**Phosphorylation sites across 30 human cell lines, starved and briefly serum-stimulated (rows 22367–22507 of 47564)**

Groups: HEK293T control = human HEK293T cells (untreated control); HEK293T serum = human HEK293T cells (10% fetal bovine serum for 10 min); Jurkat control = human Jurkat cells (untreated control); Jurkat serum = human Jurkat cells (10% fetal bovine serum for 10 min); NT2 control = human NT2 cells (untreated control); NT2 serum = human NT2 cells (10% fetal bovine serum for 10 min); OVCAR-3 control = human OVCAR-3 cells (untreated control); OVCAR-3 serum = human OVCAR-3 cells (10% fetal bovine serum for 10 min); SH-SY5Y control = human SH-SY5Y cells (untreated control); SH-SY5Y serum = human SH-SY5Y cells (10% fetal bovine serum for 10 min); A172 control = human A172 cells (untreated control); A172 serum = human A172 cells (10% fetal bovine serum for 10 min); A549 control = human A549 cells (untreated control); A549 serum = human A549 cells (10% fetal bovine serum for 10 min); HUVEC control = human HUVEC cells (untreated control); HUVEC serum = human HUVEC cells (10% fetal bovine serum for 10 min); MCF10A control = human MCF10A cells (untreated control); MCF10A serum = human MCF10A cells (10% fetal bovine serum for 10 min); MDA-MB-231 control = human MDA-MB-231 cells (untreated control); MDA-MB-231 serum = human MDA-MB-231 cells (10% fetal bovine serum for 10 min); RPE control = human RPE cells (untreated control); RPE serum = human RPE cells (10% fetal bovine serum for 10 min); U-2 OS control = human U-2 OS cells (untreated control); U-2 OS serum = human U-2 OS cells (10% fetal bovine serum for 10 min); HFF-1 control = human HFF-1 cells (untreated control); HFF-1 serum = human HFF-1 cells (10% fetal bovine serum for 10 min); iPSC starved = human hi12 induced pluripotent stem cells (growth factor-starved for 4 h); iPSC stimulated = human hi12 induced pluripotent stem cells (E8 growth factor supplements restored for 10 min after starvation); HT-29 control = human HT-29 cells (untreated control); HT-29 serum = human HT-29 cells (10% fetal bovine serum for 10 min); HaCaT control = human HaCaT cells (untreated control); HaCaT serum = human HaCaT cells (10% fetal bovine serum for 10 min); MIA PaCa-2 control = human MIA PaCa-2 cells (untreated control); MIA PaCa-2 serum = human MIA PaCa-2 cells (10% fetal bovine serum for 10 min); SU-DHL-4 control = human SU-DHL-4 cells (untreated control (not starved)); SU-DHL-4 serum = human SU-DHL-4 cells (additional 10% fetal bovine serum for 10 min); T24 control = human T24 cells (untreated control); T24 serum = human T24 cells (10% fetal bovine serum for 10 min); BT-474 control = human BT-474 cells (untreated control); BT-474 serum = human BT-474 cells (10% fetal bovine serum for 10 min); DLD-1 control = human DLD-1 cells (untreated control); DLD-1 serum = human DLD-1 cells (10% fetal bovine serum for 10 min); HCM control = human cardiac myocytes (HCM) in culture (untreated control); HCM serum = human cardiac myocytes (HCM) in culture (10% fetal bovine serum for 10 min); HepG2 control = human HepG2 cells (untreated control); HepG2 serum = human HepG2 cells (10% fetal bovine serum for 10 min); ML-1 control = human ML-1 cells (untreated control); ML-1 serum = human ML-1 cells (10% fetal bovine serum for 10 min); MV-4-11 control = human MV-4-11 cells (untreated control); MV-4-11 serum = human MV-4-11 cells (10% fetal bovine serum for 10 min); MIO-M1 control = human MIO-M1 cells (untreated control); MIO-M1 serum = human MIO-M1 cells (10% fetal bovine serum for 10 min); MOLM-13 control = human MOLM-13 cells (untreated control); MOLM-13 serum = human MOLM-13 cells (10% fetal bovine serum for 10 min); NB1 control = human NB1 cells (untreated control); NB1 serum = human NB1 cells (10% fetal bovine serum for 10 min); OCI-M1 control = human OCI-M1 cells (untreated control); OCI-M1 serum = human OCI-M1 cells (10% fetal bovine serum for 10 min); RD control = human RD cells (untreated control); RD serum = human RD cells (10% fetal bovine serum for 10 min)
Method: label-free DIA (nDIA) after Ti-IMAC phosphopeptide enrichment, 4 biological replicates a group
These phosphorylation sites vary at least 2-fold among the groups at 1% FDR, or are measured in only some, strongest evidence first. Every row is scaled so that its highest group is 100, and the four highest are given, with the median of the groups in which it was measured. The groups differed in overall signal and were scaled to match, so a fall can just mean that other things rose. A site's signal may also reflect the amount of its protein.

Zinc finger and BTB domain-containing protein 46 (ZBTB46 S176) [Q86UZ6]: HepG2 control (100), NB1 control (80), RD serum (67), iPSC starved (66), median of 22 (29); Sterol regulatory element-binding protein cleavage-activating protein (SCAP S851) [Q12770]: NT2 control (100), MCF10A control (82), NT2 serum (79), HepG2 serum (75), median of 60 (39); Ras-related protein Rab-40C (RAB40C S262) [Q96S21]: MIO-M1 serum (100), HCM control (68), HCM serum (63), ML-1 serum (63), median of 18 (17); Alpha-actinin-4 (ACTN4 S381) [O43707]: A172 control (100), RPE control (87), HUVEC serum (86), HUVEC control (82), median of 30 (26); Bifunctional coenzyme A synthase (COASY S178) [Q13057]: MIA PaCa-2 serum (100), HT-29 serum (78), MIA PaCa-2 control (76), HepG2 control (61), median of 60 (15); Rab effector MyRIP (MYRIP S295) [Q8NFW9]: NB1 control (100), NB1 serum (75), HUVEC control (49), BT-474 control (45), median of 8 (37); Trinucleotide repeat-containing gene 6B protein (TNRC6B S421) [Q9UPQ9]: MV-4-11 control (100), OVCAR-3 serum (99), U-2 OS serum (82), MV-4-11 serum (76), median of 26 (23); Ankyrin-2 (ANK2 S1917) [Q01484]: NB1 control (100), NB1 serum (99), SH-SY5Y serum (16), SH-SY5Y control (7), median of 8 (2); Protein MTSS 2 (MTSS2 S373) [Q765P7]: MIO-M1 serum (100), MV-4-11 serum (52), MV-4-11 control (50), ML-1 serum (48), median of 24 (27); Arginyl-tRNA--protein transferase 1 (ATE1 S169) [O95260]: RD serum (100), RD control (91), HepG2 serum (70), HepG2 control (66), median of 54 (9); Myosin-10 (MYH10 S1129) [P35580]: MV-4-11 serum (100), MV-4-11 control (73), HT-29 control (45), SH-SY5Y serum (29), median of 12 (18); Myeloid differentiation primary response protein MyD88 (MYD88 S244) [Q99836]: SU-DHL-4 control (100), SU-DHL-4 serum (81), T24 control (61), OCI-M1 control (54), median of 16 (34).
Stromal interaction molecule 2 (STIM2 S631) [Q9P246]: HCM serum (100), T24 serum (76), SU-DHL-4 serum (37), HCM control (31), median of 22 (12); Tyrosine 3-monooxygenase (TH S502) [P07101]: NB1 control (100), NB1 serum (62), MV-4-11 control (<1), MV-4-11 serum (<1); Nascent polypeptide-associated complex subunit alpha, muscle-specific form (NACA T1132) [E9PAV3]: RD control (100), RD serum (69), NB1 serum (18), NT2 serum (11), median of 8 (7); G-protein coupled receptor-associated sorting protein 1 (GPRASP1 S813) [Q5JY77]: HFF-1 serum (100), HCM serum (66), HCM control (25), MIO-M1 control (20), median of 12 (10); Metal transporter CNNM4 (CNNM4 S664) [Q6P4Q7]: MIA PaCa-2 serum (100), HaCaT serum (80), MIA PaCa-2 control (72), BT-474 control (71), median of 60 (31); Heat shock 70 kDa protein 4 (HSPA4 S408) [P34932]: Jurkat serum (100), OCI-M1 control (85), Jurkat control (77), MOLM-13 control (61), median of 26 (29); Rho GTPase-activating protein 31 (ARHGAP31 S1374) [Q2M1Z3]: HUVEC serum (100), U-2 OS control (86), HUVEC control (69), U-2 OS serum (62), median of 14 (18); Rho guanine nucleotide exchange factor 5 (ARHGEF5 T735) [Q12774]: OVCAR-3 control (100), BT-474 control (85), BT-474 serum (71), OVCAR-3 serum (64), median of 12 (9); Superoxide dismutase [Cu-Zn] (SOD1 S26) [P00441]: SH-SY5Y serum (100), HFF-1 control (94), SH-SY5Y control (93), A172 control (92), median of 40 (21); Transcription factor 4 (TCF4 S649) [P15884]: SH-SY5Y serum (100), RD serum (38), RD control (30), SH-SY5Y control (19), median of 10 (2); Serine/threonine-protein kinase WNK3 (WNK3 S668) [Q9BYP7]: iPSC stimulated (100), iPSC starved (93), NT2 control (58), NT2 serum (50), median of 10 (24); Ankyrin repeat domain-containing protein 17 (ANKRD17 S1635) [O75179]: HUVEC serum (100), MV-4-11 control (76), HEK293T control (63), MV-4-11 serum (63), median of 24 (29).
ATPase family AAA domain-containing protein 5 (ATAD5 S614) [Q96QE3]: Jurkat control (100), HEK293T control (76), Jurkat serum (76), HEK293T serum (52), median of 36 (17); Ephexin-1 (NGEF S63) [Q8N5V2]: HepG2 control (100), HepG2 serum (97), HT-29 control (8), HT-29 serum (3), median of 6 (3); E3 ubiquitin/ISG15 ligase TRIM25 (TRIM25 S435) [Q14258]: T24 control (100), T24 serum (71), MCF10A control (46), HCM control (45), median of 24 (17); Integrator complex assembly factor BRAT1 (BRAT1 T581) [Q6PJG6]: HFF-1 serum (100), HUVEC serum (67), HCM serum (65), A549 serum (53), median of 20 (33); RNA-binding protein 12B (RBM12B S101) [Q8IXT5]: OCI-M1 control (100), OCI-M1 serum (99), MV-4-11 serum (55), U-2 OS serum (48), median of 16 (39); Histone-lysine N-methyltransferase SETD7 (SETD7 S225) [Q8WTS6]: HFF-1 control (100), HFF-1 serum (95), RPE control (51), RPE serum (39), median of 16 (14); C2 domain-containing protein 3 (C2CD3 S1891) [Q4AC94]: Jurkat control (100), Jurkat serum (64), SU-DHL-4 control (9), SU-DHL-4 serum (5), median of 8 (4); Nuclear factor 1 X-type (NFIX S268) [Q14938]: HFF-1 serum (100), HCM serum (56), HCM control (35), MIO-M1 serum (31), median of 16 (16); E3 ubiquitin-protein ligase HUWE1 (HUWE1 T3171) [Q7Z6Z7]: NB1 control (100), HaCaT serum (85), MCF10A serum (80), SH-SY5Y control (78), median of 56 (26); ALK tyrosine kinase receptor (ALK S1437) [Q9UM73]: NB1 control (100), NB1 serum (91), SH-SY5Y serum (1), SH-SY5Y control (<1); PR domain zinc finger protein 10 (PRDM10 S424) [Q9NQV6]: Jurkat serum (100), Jurkat control (51), SU-DHL-4 serum (46), OCI-M1 serum (43), median of 50 (12); Angiomotin-like protein 2 (AMOTL2 S183) [Q9Y2J4]: MIA PaCa-2 serum (100), HFF-1 control (93), HT-29 control (90), MIA PaCa-2 control (89), median of 48 (31).
Ataxin-2 (ATXN2 S784) [Q99700]: MDA-MB-231 serum (100), MDA-MB-231 control (96), HaCaT control (95), T24 control (85), median of 60 (56); Non-structural maintenance of chromosomes element 3 homolog (NSMCE3 S64) [Q96MG7]: HaCaT control (100), Jurkat serum (92), Jurkat control (91), T24 control (79), median of 60 (43); Ubiquitin carboxyl-terminal hydrolase 31 (USP31 S887) [Q70CQ4]: HepG2 serum (100), HepG2 control (95), NB1 control (51), NB1 serum (49), median of 24 (7); Nuclear receptor subfamily 4immunitygroup A member 1 (NR4A1 S14) [P22736]: BT-474 control (100), BT-474 serum (78), ML-1 serum (30), A549 serum (19), median of 24 (5); Filamin A-interacting protein 1-like (FILIP1L S962) [Q4L180]: HUVEC control (100), HUVEC serum (96), HepG2 serum (73), HepG2 control (72), median of 8 (34); Deoxynucleotidyltransferase terminal-interacting protein 1 (DNTTIP1 S54) [Q9H147]: BT-474 control (100), BT-474 serum (60), HaCaT control (45), DLD-1 control (33), median of 30 (19); Splicing factor, proline- and glutamine-rich (SFPQ T687) [P23246]: SH-SY5Y serum (100), iPSC stimulated (99), SH-SY5Y control (98), MIO-M1 serum (97), median of 60 (47); Zinc finger and BTB domain-containing protein 7A (ZBTB7A S337) [O95365]: MIA PaCa-2 control (100), MIA PaCa-2 serum (69), HaCaT control (58), SU-DHL-4 serum (49), median of 18 (15); Partitioning defective 3 homolog (PARD3 S973) [Q8TEW0]: A549 control (100), A549 serum (91), MDA-MB-231 control (86), HepG2 control (76), median of 52 (37); Zinc fingers and homeoboxes protein 2 (ZHX2 S586) [Q9Y6X8]: SU-DHL-4 control (100), SU-DHL-4 serum (77), BT-474 serum (43), HepG2 control (32), median of 8 (24); Serine/threonine-protein kinase MARK2 (MARK2 T596) [Q7KZI7]: BT-474 control (100), T24 control (91), ML-1 serum (90), MIO-M1 serum (83), median of 58 (59); Eukaryotic translation initiation factor 3 subunit M (EIF3M S367) [Q7L2H7]: Jurkat serum (100), Jurkat control (98), MV-4-11 serum (51), MV-4-11 control (43), median of 14 (19).
Sentrin-specific protease 3 (SENP3 S232) [Q9H4L4]: MCF10A control (100), MCF10A serum (93), OCI-M1 serum (76), OCI-M1 control (74), median of 60 (45); Intermembrane lipid transfer protein VPS13B (VPS13B Y1011) [Q7Z7G8]: HCM serum (100), HCM control (92), HT-29 control (33), HT-29 serum (27), median of 12 (7); Breast cancer type 2 susceptibility protein (BRCA2 T2035) [P51587]: MV-4-11 control (100), MOLM-13 control (80), MV-4-11 serum (79), MOLM-13 serum (73), median of 48 (13); Protein ELYS (AHCTF1 S2065) [Q8WYP5]: MOLM-13 serum (100), BT-474 serum (100), OCI-M1 serum (97), MV-4-11 serum (95), median of 46 (22); Nuclear pore complex protein Nup107 (NUP107 S261) [P57740]: SU-DHL-4 control (100), SU-DHL-4 serum (82), OCI-M1 serum (41), MOLM-13 serum (38), median of 20 (13); Ubiquitin carboxyl-terminal hydrolase MINDY-2 (MINDY2 S94) [Q8NBR6]: OVCAR-3 serum (100), OVCAR-3 control (82), HFF-1 serum (65), T24 serum (54), median of 16 (28); C-myc promoter-binding protein (DENND4A S1511) [Q7Z401]: SU-DHL-4 control (100), SU-DHL-4 serum (86), HepG2 serum (69), HFF-1 control (67), median of 56 (27); Rho guanine nucleotide exchange factor 7 (ARHGEF7 S551) [Q14155]: HUVEC control (100), HUVEC serum (96), HFF-1 control (32), HFF-1 serum (31), median of 16 (15); Zinc finger protein PLAGL2 (PLAGL2 S381) [Q9UPG8]: SU-DHL-4 serum (100), SU-DHL-4 control (79), MV-4-11 serum (67), HepG2 serum (58), median of 22 (23); Microprocessor complex subunit DGCR8 (DGCR8 S275) [Q8WYQ5]: Jurkat serum (100), Jurkat control (89), MOLM-13 control (40), MOLM-13 serum (37), median of 42 (14); Aldehyde dehydrogenase 1A1 (ALDH1A1 S75) [P00352]: A549 control (100), A549 serum (96), MIA PaCa-2 serum (17), MIA PaCa-2 control (15), median of 10 (5); SLAIN motif-containing protein 2 (SLAIN2 S353) [Q9P270]: T24 control (100), NT2 control (84), OVCAR-3 control (78), HT-29 serum (78), median of 50 (31).
Erbin (ERBIN S967) [Q96RT1]: HFF-1 control (100), HFF-1 serum (87), SH-SY5Y control (62), NB1 control (46), median of 16 (25); Syntabulin (SYBU S107) [Q9NX95]: A172 serum (100), DLD-1 control (83), OCI-M1 serum (55), DLD-1 serum (55), median of 12 (13); Cordon-bleu protein-like 1 (COBLL1 S226) [Q53SF7]: HepG2 control (100), HepG2 serum (92), HT-29 serum (91), MCF10A control (80), median of 12 (44); E3 ubiquitin-protein ligase RAD18 (RAD18 S174) [Q9NS91]: A172 serum (100), A172 control (97), HepG2 control (86), OCI-M1 control (81), median of 32 (17); Phosphatidylinositol 4-kinase alpha (PI4KA S265) [P42356]: BT-474 serum (100), A549 control (91), BT-474 control (90), HT-29 control (74), median of 60 (34); Pachytene checkpoint protein 2 homolog (TRIP13 S18) [Q15645]: OVCAR-3 control (100), OCI-M1 control (85), OVCAR-3 serum (83), MIO-M1 serum (82), median of 26 (14); Outer dynein arm-docking complex subunit 4 (ODAD4 S624) [Q96NG3]: A172 serum (100), A549 serum (95), A172 control (73), ML-1 control (58), median of 30 (32); FYVE, RhoGEF and PH domain-containing protein 3 (FGD3 S128) [Q5JSP0]: SU-DHL-4 serum (100), SU-DHL-4 control (77), iPSC stimulated (71), OCI-M1 serum (60), median of 14 (47); CRACD-like protein (CRACDL S951) [Q6NV74]: OVCAR-3 control (100), MCF10A serum (94), BT-474 control (62), OVCAR-3 serum (59), median of 16 (13); Copine-3 (CPNE3 S197) [O75131]: MCF10A control (100), MCF10A serum (77), HaCaT control (76), DLD-1 control (56), median of 28 (24); Dual E2 ubiquitin-conjugating enzyme/E3 ubiquitin-protein ligase BIRC6 (BIRC6 S3742) [Q9NR09]: MV-4-11 control (100), MV-4-11 serum (80), DLD-1 serum (59), SU-DHL-4 serum (59), median of 32 (7); Probable RNA-binding protein 23 (RBM23 S149) [Q86U06]: BT-474 serum (100), BT-474 control (98), SU-DHL-4 control (57), SU-DHL-4 serum (51), median of 58 (25).
Nuclear distribution protein nudE homolog 1 (NDE1 T215) [Q9NXR1]: NB1 control (100), MIO-M1 control (94), T24 serum (66), NB1 serum (57), median of 28 (19); Phospholipase D2 (PLD2 S134) [O14939]: NB1 serum (100), NB1 control (100), iPSC starved (21), iPSC stimulated (19), median of 12 (10); Zinc finger protein 703 (ZNF703 S87) [Q9H7S9]: HEK293T control (100), HEK293T serum (81), HT-29 serum (49), HT-29 control (49), median of 14 (5); FYVE, RhoGEF and PH domain-containing protein 1 (FGD1 S116) [P98174]: HFF-1 serum (100), HCM serum (78), RPE serum (73), HCM control (63), median of 46 (30); Serine/arginine repetitive matrix protein 2 (SRRM2 S2044) [Q9UQ35]: NT2 control (100), HEK293T control (98), SU-DHL-4 control (76), SU-DHL-4 serum (73), median of 60 (30); Serine/arginine repetitive matrix protein 2 (SRRM2 S2046) [Q9UQ35]: NT2 control (100), HEK293T control (98), SU-DHL-4 control (76), SU-DHL-4 serum (73), median of 60 (30); Calpain-15 (CAPN15 S335) [O75808]: MOLM-13 control (100), MV-4-11 serum (87), ML-1 serum (78), MV-4-11 control (72), median of 32 (25); E3 ubiquitin-protein ligase RBBP6 (RBBP6 S861) [Q7Z6E9]: Jurkat control (100), NT2 control (97), Jurkat serum (94), HEK293T control (80), median of 60 (34); Vacuolar protein sorting-associated protein 18 homolog (VPS18 S11) [Q9P253]: HFF-1 serum (100), HFF-1 control (84), HCM control (60), RD serum (45), median of 26 (11); Sodium-dependent phosphate transporter 1 (SLC20A1 S288) [Q8WUM9]: A172 serum (100), Jurkat control (78), Jurkat serum (73), A172 control (68), median of 32 (21); Transcription factor HIVEP3 (HIVEP3 S933) [Q5T1R4]: ML-1 control (100), RD control (66), ML-1 serum (66), MV-4-11 control (56), median of 18 (15); Nucleolysin TIAR (TIAL1 T85) [Q01085]: HUVEC control (100), HepG2 serum (79), RD serum (61), RD control (55), median of 30 (13).
Zinc finger E-box-binding homeobox 1 (ZEB1 S679) [P37275]: HFF-1 serum (100), NB1 serum (94), MDA-MB-231 serum (85), MDA-MB-231 control (80), median of 40 (35); Filamin-C (FLNC S1050) [Q14315]: HCM serum (100), MDA-MB-231 serum (88), RD serum (86), RD control (63), median of 22 (28); Glyceraldehyde-3-phosphate dehydrogenase (GAPDH T153) [P04406]: HCM control (100), ML-1 control (54), ML-1 serum (45), MIO-M1 control (31), median of 24 (26); Myosin-9 (MYH9 S1326) [P35579]: HFF-1 control (100), HUVEC control (77), HUVEC serum (73), ML-1 control (66), median of 20 (23); Ribonucleases P/MRP protein subunit POP1 (POP1 S762) [Q99575]: MOLM-13 control (100), MOLM-13 serum (82), ML-1 serum (71), RD serum (57), median of 26 (16); Neurofibromin (NF1 S2515) [P21359]: HT-29 control (100), HFF-1 control (92), HT-29 serum (85), RPE control (72), median of 56 (29); Trinucleotide repeat-containing gene 6B protein (TNRC6B Y1434) [Q9UPQ9]: DLD-1 control (100), HepG2 serum (55), DLD-1 serum (54), MIO-M1 serum (49), median of 46 (27); Flap endonuclease GEN homolog 1 (GEN1 S801) [Q17RS7]: OVCAR-3 control (100), A549 control (100), A549 serum (96), OVCAR-3 serum (88), median of 38 (29); Tyrosine-protein phosphatase non-receptor type 13 (PTPN13 S1033) [Q12923]: HFF-1 control (100), ML-1 serum (83), ML-1 control (82), HFF-1 serum (79), median of 44 (31); Endothelial cell-selective adhesion molecule (ESAM T309) [Q96AP7]: HUVEC control (100), HUVEC serum (95), MDA-MB-231 serum (83), MDA-MB-231 control (79), median of 6 (79); Rho GTPase-activating protein 31 (ARHGAP31 S460) [Q2M1Z3]: U-2 OS control (100), HUVEC serum (95), SH-SY5Y control (83), U-2 OS serum (79), median of 10 (35); FK506-binding protein 15 (FKBP15 S979) [Q5T1M5]: HFF-1 control (100), HFF-1 serum (72), MCF10A control (63), HaCaT control (62), median of 60 (28).
Dual 3',5'-cyclic-AMP and -GMP phosphodiesterase 11A (PDE11A T136) [Q9HCR9]: MDA-MB-231 control (100), HepG2 serum (78), MDA-MB-231 serum (74), HepG2 control (73), median of 12 (24); Heterogeneous nuclear ribonucleoprotein A1 (HNRNPA1 T103) [P09651]: SU-DHL-4 control (100), SU-DHL-4 serum (55), MOLM-13 control (25), MOLM-13 serum (15), median of 12 (9); Phosphofurin acidic cluster sorting protein 1 (PACS1 T46) [Q6VY07]: MIO-M1 serum (100), T24 control (96), MIO-M1 control (91), A549 serum (87), median of 60 (35); Plexin-A4 (PLXNA4 S1283) [Q9HCM2]: NB1 control (100), HUVEC control (86), HUVEC serum (44), NB1 serum (26), median of 6 (26); DNA-binding protein REPIN1 (REPIN1 S329) [Q9BWE0]: HT-29 serum (100), HT-29 control (93), BT-474 serum (52), BT-474 control (47), median of 60 (23); E3 ubiquitin-protein ligase RNF169 (RNF169 S403) [Q8NCN4]: OCI-M1 control (100), OCI-M1 serum (98), HepG2 serum (67), HepG2 control (65), median of 60 (30); MAP/microtubule affinity-regulating kinase 3 (MARK3 Y577) [P27448]: SH-SY5Y serum (100), NB1 control (79), NB1 serum (79), HepG2 serum (76), median of 50 (13); Lethal(3)malignant brain tumor-like protein 3 (L3MBTL3 S625) [Q96JM7]: MIA PaCa-2 control (100), T24 serum (87), MIA PaCa-2 serum (85), SU-DHL-4 serum (59), median of 30 (13); Arf-GAP domain and FG repeat-containing protein 2 (AGFG2 T163) [O95081]: HepG2 control (100), HepG2 serum (97), HUVEC control (45), HUVEC serum (41), median of 16 (12); Palladin (PALLD S1179) [Q8WX93]: HFF-1 serum (100), HFF-1 control (66), HCM control (32), HCM serum (28), median of 26 (7); Jupiter microtubule associated homolog 1 (JPT1 T54) [Q9UK76]: OVCAR-3 serum (100), OVCAR-3 control (93), A172 serum (81), U-2 OS serum (72), median of 60 (29); Protein tweety homolog 3 (TTYH3 S500) [Q9C0H2]: HepG2 serum (100), MIO-M1 control (55), MIO-M1 serum (54), U-2 OS control (35), median of 16 (15).
Serine/threonine-protein kinase TAO1 (TAOK1 S421) [Q7L7X3]: HUVEC serum (100), HUVEC control (93), T24 control (66), T24 serum (61), median of 60 (27); CASP8-associated protein 2 (CASP8AP2 S862) [Q9UKL3]: Jurkat serum (100), MOLM-13 serum (96), Jurkat control (90), MOLM-13 control (66), median of 20 (10); Chromodomain-helicase-DNA-binding protein 8 (CHD8 S2008) [Q9HCK8]: HEK293T serum (100), HepG2 serum (97), BT-474 serum (97), HepG2 control (94), median of 60 (42); DmX-like protein 2 (DMXL2 S929) [Q8TDJ6]: NB1 serum (100), NB1 control (91), MV-4-11 serum (71), MV-4-11 control (62), median of 8 (33); Trinucleotide repeat-containing gene 6B protein (TNRC6B S992) [Q9UPQ9]: BT-474 control (100), NT2 serum (98), U-2 OS control (82), DLD-1 control (81), median of 34 (30); Protein SON (SON S1076) [P18583]: HepG2 serum (100), HepG2 control (86), DLD-1 serum (54), NT2 control (52), median of 60 (34); Small ribosomal subunit protein eS8 (RPS8 T130) [P62241]: HepG2 serum (100), HepG2 control (71), MCF10A control (59), MCF10A serum (57), median of 60 (15); Copper-transporting ATPase 1 (ATP7A S1466) [Q04656]: HEK293T serum (100), ML-1 serum (87), HFF-1 serum (41), OVCAR-3 serum (32), median of 20 (12); CCAAT/enhancer-binding protein alpha (CEBPA S21) [P49715]: MOLM-13 serum (100), MOLM-13 control (97), MV-4-11 serum (82), MV-4-11 control (80), median of 10 (13); Peptidyl-prolyl cis-trans isomerase G (PPIG S544) [Q13427]: SU-DHL-4 serum (100), SU-DHL-4 control (98), Jurkat control (88), OVCAR-3 control (41), median of 26 (17); DNA ligase 1 (LIG1 S201) [P18858]: MOLM-13 control (100), Jurkat serum (89), U-2 OS control (88), MOLM-13 serum (87), median of 58 (42); Histone deacetylase 7 (HDAC7 S595) [Q8WUI4]: MIO-M1 control (100), HCM control (90), RPE control (56), MIO-M1 serum (47), median of 32 (14).
Arf-GAP with Rho-GAP domain, ANK repeat and PH domain-containing protein 1 (ARAP1 Y737) [Q96P48]: MV-4-11 control (100), MV-4-11 serum (71), DLD-1 control (33), HFF-1 serum (28), median of 30 (11); Transcription elongation factor SPT5 (SUPT5H Y787) [O00267]: HT-29 control (100), MV-4-11 control (97), MV-4-11 serum (94), iPSC starved (60), median of 28 (12); pre-rRNA 2'-O-ribose RNA methyltransferase FTSJ3 (FTSJ3 S584) [Q8IY81]: HepG2 serum (100), HepG2 control (93), A549 serum (77), A549 control (75), median of 60 (41); Eukaryotic translation initiation factor 4 gamma 1 (EIF4G1 S1231) [Q04637]: HCM serum (100), MIA PaCa-2 serum (86), HFF-1 serum (82), RPE serum (70), median of 60 (38); Rab effector MyRIP (MYRIP S335) [Q8NFW9]: NB1 control (100), NB1 serum (71), BT-474 control (43), BT-474 serum (37), median of 10 (21); Pleckstrin homology domain-containing family G member 2 (PLEKHG2 S1318) [Q9H7P9]: HCM serum (100), HCM control (75), NB1 control (68), HT-29 serum (66), median of 30 (35); DNA polymerase alpha subunit B (POLA2 S147) [Q14181]: iPSC starved (100), HEK293T control (78), iPSC stimulated (72), Jurkat serum (68), median of 30 (27); Serine/arginine-rich splicing factor 6 (SRSF6 T146) [Q13247]: RD serum (100), SU-DHL-4 serum (95), HEK293T control (79), SU-DHL-4 control (67), median of 36 (19); Microtubule-associated protein 2 (MAP2 S1540) [P11137]: RD serum (100), RD control (46), ML-1 serum (29), ML-1 control (12), median of 24 (6); Myosin phosphatase Rho-interacting protein (MPRIP S294) [Q6WCQ1]: HFF-1 serum (100), MDA-MB-231 control (56), T24 serum (53), OVCAR-3 serum (51), median of 26 (10); Retinoic acid-induced protein 1 (RAI1 S892) [Q7Z5J4]: HaCaT serum (100), HaCaT control (100), MV-4-11 serum (98), OVCAR-3 serum (87), median of 48 (37); Poly(rC)-binding protein 1 (PCBP1 S111) [Q15365]: MOLM-13 serum (100), MOLM-13 control (94), SU-DHL-4 control (83), SU-DHL-4 serum (64), median of 18 (17).
[F-actin]-monooxygenase MICAL3 (MICAL3 S1156) [Q7RTP6]: SU-DHL-4 control (100), SU-DHL-4 serum (94), MIO-M1 serum (81), HaCaT serum (74), median of 60 (30); AT-rich interactive domain-containing protein 1A (ARID1A S1604) [O14497]: SH-SY5Y serum (100), SH-SY5Y control (96), MV-4-11 serum (95), MV-4-11 control (91), median of 58 (33); Aspartate aminotransferase, mitochondrial (GOT2 Y96) [P00505]: SU-DHL-4 control (100), SU-DHL-4 serum (88), NB1 control (10), NB1 serum (10), median of 12 (5); Peroxisome proliferator-activated receptor gamma coactivator-related protein 1 (PPRC1 T1229 and/or T1233) [Q5VV67]: Jurkat serum (100), iPSC stimulated (85), Jurkat control (81), OCI-M1 control (72), median of 30 (33); Centrosomal protein of 192 kDa (CEP192 S149) [Q8TEP8]: SU-DHL-4 serum (100), OCI-M1 serum (59), MOLM-13 control (55), iPSC stimulated (52), median of 58 (29); DDB1- and CUL4-associated factor 5 (DCAF5 S468) [Q96JK2]: BT-474 control (100), MOLM-13 serum (54), MCF10A control (50), BT-474 serum (40), median of 40 (12); FH1/FH2 domain-containing protein 1 (FHOD1 S523) [Q9Y613]: RPE serum (100), HUVEC control (97), NB1 control (95), HUVEC serum (82), median of 60 (36); Glutathione synthetase (GSS S415) [P48637]: BT-474 control (100), BT-474 serum (90), HepG2 serum (77), HepG2 control (69), median of 60 (29); Plectin (PLEC S2688) [Q15149]: HFF-1 control (100), HFF-1 serum (77), RPE control (19), MDA-MB-231 control (17), median of 18 (9).